== Phosphosites in LPS-stimulated CMAS-knockout human THP-1 macrophages pretreated with soluble or lipid-tethered Siglec-9 glycopolypeptide ==

THP-1 is a human monocytic leukaemia line that can be differentiated into macrophage-like cells. Knocking out CMAS, which makes CMP-sialic acid, leaves the cells without surface sialic acids, so their own glycans do not engage Siglec-9, an inhibitory receptor whose ITIM motifs recruit the phosphatases SHP-1 and SHP-2. The cells were pretreated for 3 h with vehicle, with a soluble Siglec-9-binding glycopolypeptide, or with a lipid-tethered version that inserts into the membrane and binds Siglec-9 in cis. They were then stimulated with a low dose of LPS for 5 min, and phosphopeptides were enriched before measurement.

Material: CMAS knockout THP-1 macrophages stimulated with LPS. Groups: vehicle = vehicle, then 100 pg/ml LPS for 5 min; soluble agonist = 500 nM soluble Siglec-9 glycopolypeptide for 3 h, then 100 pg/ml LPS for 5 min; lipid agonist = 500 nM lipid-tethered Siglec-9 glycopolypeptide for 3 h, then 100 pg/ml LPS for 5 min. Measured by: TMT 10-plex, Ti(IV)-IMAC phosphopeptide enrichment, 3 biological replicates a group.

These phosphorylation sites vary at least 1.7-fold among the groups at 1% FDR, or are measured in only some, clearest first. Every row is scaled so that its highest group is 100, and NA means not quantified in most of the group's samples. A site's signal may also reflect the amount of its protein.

Symbol	Residue	Accession	vehicle	soluble agonist	lipid agonist
HSPB1	S15	P04792	5	18	100
CDC37	S300	Q16543	11	18	100
HMGN1	S7	P05114	14	23	100
HCFC1	S666	P51610	19	26	100
AHNAK	S5552	Q09666	20	26	100
MTDH	S298	Q86UE4	21	32	100
STMN1	S25	P16949	21	28	100
ZFP36	S60	P26651	19	24	100
ZYX	S344	Q15942	25	28	100
JUN	S63	P05412	24	26	100
MARCKSL1	T148	P49006	24	30	100
STMN1	S38	P16949	26	33	100
ARHGAP27	S638	Q6ZUM4	22	38	100
MRC2	S1457	Q9UBG0	24	41	100
PTPN7	S143	P35236	24	30	100
EPB41L2	S598	O43491	30	41	100
APOBR	S118	Q0VD83	26	30	100
MARCKS	S118	P29966	28	33	100
PHIP	S1315	Q8WWQ0	33	43	100
ACIN1	S710	Q9UKV3	31	46	100
RCSD1	S68	Q6JBY9	30	41	100
INPP5D	S934	Q92835	33	43	100
ZMPSTE24	S310	O75844	31	32	100
SPAG9	T217	O60271	29	50	100
TOMM22	S15	Q9NS69	33	33	100
PRRC2C	S2105	Q9Y520	25	28	100
MAP2K2	S23	P36507	28	30	100
DGKZ	S705	Q13574	31	34	100
RASAL2	S663	Q9UJF2	36	44	100
AHNAK	S3426	Q09666	31	47	100
SZRD1	S107	Q7Z422	35	37	100
FERMT3	S345	Q86UX7	25	35	100
ARHGAP1	S51	Q07960	38	45	100
JUND	S90	P17535	29	32	100
GRK2	S670	P25098	36	45	100
MAP7D1	S70	Q3KQU3	26	33	100
RTN4	S107	Q9NQC3	33	45	100
HNRNPK	S116	P61978	18	22	100
CCDC88A	S449	Q3V6T2	30	36	100
CCT2	S3	P78371	32	35	100
RCSD1	S83	Q6JBY9	36	56	100
UBE2J1	S184	Q9Y385	31	45	100
AHNAK	S4908	Q09666	34	32	100
ZC3H11A	S290	O75152	35	39	100
TRIM24	S1042	O15164	36	52	100
PSMD1	T273	Q99460	42	44	100
PPP1R18	S224	Q6NYC8	38	44	100
SERF2	S21	P84101	100	24	21
KDM3B	S289	Q7LBC6	43	48	100
KDM3B	S798	Q7LBC6	33	49	100
PNN	S66	Q9H307	38	55	100
INPP5D	S1102	Q92835	36	48	100
EIF4G2	T508	P78344	100	80	39
TANK	S225	Q92844	40	75	100
RALBP1	S29	Q15311	100	80	42
EDC4	S486	Q6P2E9	41	47	100
VAV3	S786	Q9UKW4	41	43	100
TSC2	S1364	P49815	42	45	100
PCM1	S93	Q15154	42	68	100
PAK2	S58	Q13177	26	36	100
AHNAK	S5110	Q09666	44	50	100
ARHGAP25	S533	P42331	39	38	100
MYO9B	S1281	Q13459	43	58	100
AHNAK	S4993	Q09666	28	23	100
FOXO3	S413	O43524	41	57	100
ARHGEF2	S645	Q92974	44	50	100
SPAG9	T292	O60271	39	48	100
CAST	S243	P20810	45	51	100
ADAR	T601	P55265	41	51	100
PPME1	S243	Q9Y570	45	46	100
ASAP1	S839	Q9ULH1	100	89	48
TNS3	S660	Q68CZ2	46	55	100
XRCC1	S266	P18887	45	47	100
DENND1C	S619	Q8IV53	38	51	100
LYST	S2152	Q99698	100	86	43
CDV3	S8	Q9UKY7	32	44	100
DOCK2	S1685	Q92608	44	50	100
STK26	S4	Q9P289	42	46	100
NBEAL2	T1867	Q6ZNJ1	42	35	100
ARHGEF2	S932	Q92974	47	59	100
LYST	S2149	Q99698	46	49	100
SRRM2	S783	Q9UQ35	100	78	45
EEF2	T57	P13639	100	66	43
NCL	T121	P19338	100	83	47
SDCBP	S6	O00560	38	43	100
CTPS1	S587	P17812	31	39	100
THOC5	T328	Q13769	48	59	100
CLTA	S105	P09496	47	52	100
SUN2	S38	Q9UH99	100	65	41
MATR3	S188	P43243	49	58	100
TNS3	S850	Q68CZ2	48	47	100
LCP1	S7	P13796	47	58	100
UBAP1	S146	Q9NZ09	39	58	100
THRAP3	S919	Q9Y2W1	100	95	49
GORASP2	T222	Q9H8Y8	39	50	100
TOM1	S462	O60784	45	50	100
ROCK1	S1341	Q13464	100	35	35
AKAP1	S151	Q92667	43	50	100
GOLGA3	S465	Q08378	47	62	100
TACC1	S153	O75410	41	49	100
ATXN2L	S339	Q8WWM7	100	85	50
NUP153	S614	P49790	38	35	100
VIM	S420	P08670	32	35	100
ANKS1A	S647	Q92625	100	75	48
CBL	S669	P22681	46	49	100
MAP4	S280	P27816	54	52	100
RAD23B	S160	P54727	49	49	100
AHNAK	S2397	Q09666	38	41	100
ZYX	S267	Q15942	49	58	100
DENND4C	S1225	Q5VZ89	49	61	100
PPP1R12A	S299	O14974	41	51	100
AKAP13	S2709	Q12802	41	50	100
RTN4	S111	Q9NQC3	43	56	100
ZC3H11A	S108	O75152	51	50	100
TJAP1	S300	Q5JTD0	52	58	100
AGFG1	S181	P52594	100	87	52
STK10	T952	O94804	51	60	100
INTS1	S1318	Q8N201	51	56	100
MAP1S	S731	Q66K74	100	84	53
CCDC86	S217	Q9H6F5	52	56	100
MYO9B	S1290	Q13459	55	69	100
CAP1	S308	Q01518	100	70	43
RCSD1	S82	Q6JBY9	44	60	100
NPM1	T199	P06748	100	83	53
THOC2	S1393	Q8NI27	53	58	100
TBC1D10B	S707	Q4KMP7	41	56	100
GLYR1	S130	Q49A26	53	60	100
PTPN7	S110	P35236	51	47	100
TOM1	S160	O60784	47	50	100
TOM1	S355	O60784	51	54	100
MAP4K4	S900	O95819	100	52	46
BIRC6	S490	Q9NR09	40	56	100
DIDO1	S1456	Q9BTC0	54	57	100
NELFE	S115	P18615	50	76	100
SON	S94	P18583	47	42	100
MYO9B	S1405	Q13459	56	58	100
ILF3	T592	Q12906	46	55	100
STAT1	S727	P42224	52	56	100
MTSS1	T620	O43312	38	53	100
SRRM2	S1444	Q9UQ35	92	100	50
ARHGAP1	S27	Q07960	50	57	100
TRIM28	S594	Q13263	33	62	100
AHNAK	S1298	Q09666	50	49	100
CCDC9	S386	Q9Y3X0	48	45	100
SUGT1	T265	Q9Y2Z0	56	67	100
UBE2O	S839	Q9C0C9	55	50	100
AHNAK	S4995	Q09666	62	31	100
TNS3	S1149	Q68CZ2	37	39	100
HTATSF1	S389	O43719	54	70	100
TRIM33	S1119	Q9UPN9	55	57	100
RAD23A	S123	P54725	34	60	100
AHNAK	S5261	Q09666	55	58	100
NCF2	S312	P19878	41	52	100
LSM14A	S178	Q8ND56	50	63	100
DDX17	S64	Q92841	37	63	100
Q6ZSR9	S300	Q6ZSR9	52	54	100
CCAR1	S832	Q8IX12	56	76	100
SYMPK	S494	Q92797	53	62	100
ASAP1	S1008	Q9ULH1	55	62	100
TANK	S208	Q92844	55	63	100
IKBKB	S675	O14920	42	69	100
PSMA5	S56	P28066	47	46	100
FRYL	S2272	O94915	57	54	100
APOBR	S939	Q0VD83	47	65	100
RBM33	S973	Q96EV2	56	64	100
TBC1D10B	S687	Q4KMP7	100	97	56
CAMK1	T339	Q14012	36	56	100
UBA1	S13	P22314	49	65	100
HSPB1	S65	P04792	57	67	100
DOCK8	S2096	Q8NF50	56	67	100
PRKAA1	S508	Q13131	53	65	100
DYNC1LI1	S516	Q9Y6G9	54	66	100
PRRC2C	T822	Q9Y520	60	54	100
DDI2	S194	Q5TDH0	48	43	100
PRKCD	T507	Q05655	100	48	50
NMT1	S83	P30419	48	41	100
RBM34	S14	P42696	51	56	100
DDX42	S754	Q86XP3	45	57	100
CORO1A	T424	P31146	36	52	100
CRYBG1	S892	Q9Y4K1	47	53	100
STIM1	S575	Q13586	100	69	49
PTPN7	T66	P35236	52	60	100
CAP1	S275	Q01518	53	68	100
RANBP2	S1456	P49792	100	60	48
BIN2	S444	Q9UBW5	100	58	45
GORASP2	T433	Q9H8Y8	56	50	100
NEMF	S798	O60524	50	56	100
MBP	S112	P02686	52	71	100
TOR1AIP1	S315	Q5JTV8	46	49	100
OTUD4	S1006	Q01804	56	50	100
DBNL	S269	Q9UJU6	100	56	56
EVL	T343	Q9UI08	100	82	52
KAT7	S57	O95251	100	82	51
PEA15	S116	Q15121	56	76	100
METTL3	S50	Q86U44	100	74	51
TXLNG	S105	Q9NUQ3	51	49	100
FGD3	S56	Q5JSP0	44	57	100
ZFYVE16	S939	Q7Z3T8	54	57	100
VIM	S430	P08670	51	55	100
FKBP15	S1024	Q5T1M5	45	59	100
BOD1L1	S635	Q8NFC6	53	61	100
PXN	S106	P49023	46	53	100
RAD23A	S125	P54725	44	NA	100
RBL1	S650	P28749	100	74	56
ARHGAP4	S860	P98171	56	58	100
MAP1S	S600	Q66K74	55	51	100
PIK3CG	S449	P48736	52	63	100
SART1	S448	O43290	56	60	100
PALM2AKAP2	S624	Q9Y2D5	60	45	100
LMNA	S429	P02545	100	65	53
RASGRP2	S394	Q7LDG7	55	52	100
TP53BP2	S556	Q13625	49	72	100
MDC1	S1775	Q14676	69	57	100
PRRC2C	S2013	Q9Y520	49	52	100
AHNAK	T5794	Q09666	56	62	100
HMGA1	T53	P17096	100	76	57
NELFE	S353	P18615	100	54	55
HIRA	S661	P54198	47	62	100
ZFP36	S186	P26651	63	57	100
CTTNBP2NL	S568	Q9P2B4	100	88	50
LMNB1	S404	P20700	100	51	57
ACIN1	S240	Q9UKV3	61	55	100
AHNAK	S3412	Q09666	57	70	100
TASOR	S979	Q9UK61	100	94	56
RASGRP2	S576	Q7LDG7	100	61	58
FERMT3	S337	Q86UX7	54	70	100
TEX2	S266	Q8IWB9	94	100	57
RHBDF2	S325	Q6PJF5	100	66	55

Several of the sites that peak in lipid-agonist-treated cells sit on MAPK pathways: the MK2 targets HSPB1 S15 and ZFP36 S60, the JNK site JUN S63, and S23 of the ERK-pathway kinase MAP2K2. Cells given the soluble agonist look much like the vehicle control. This comparison alone cannot show whether the lipid-group phosphorylation comes from Siglec-9 engagement or from the lipid construct inserting into the membrane.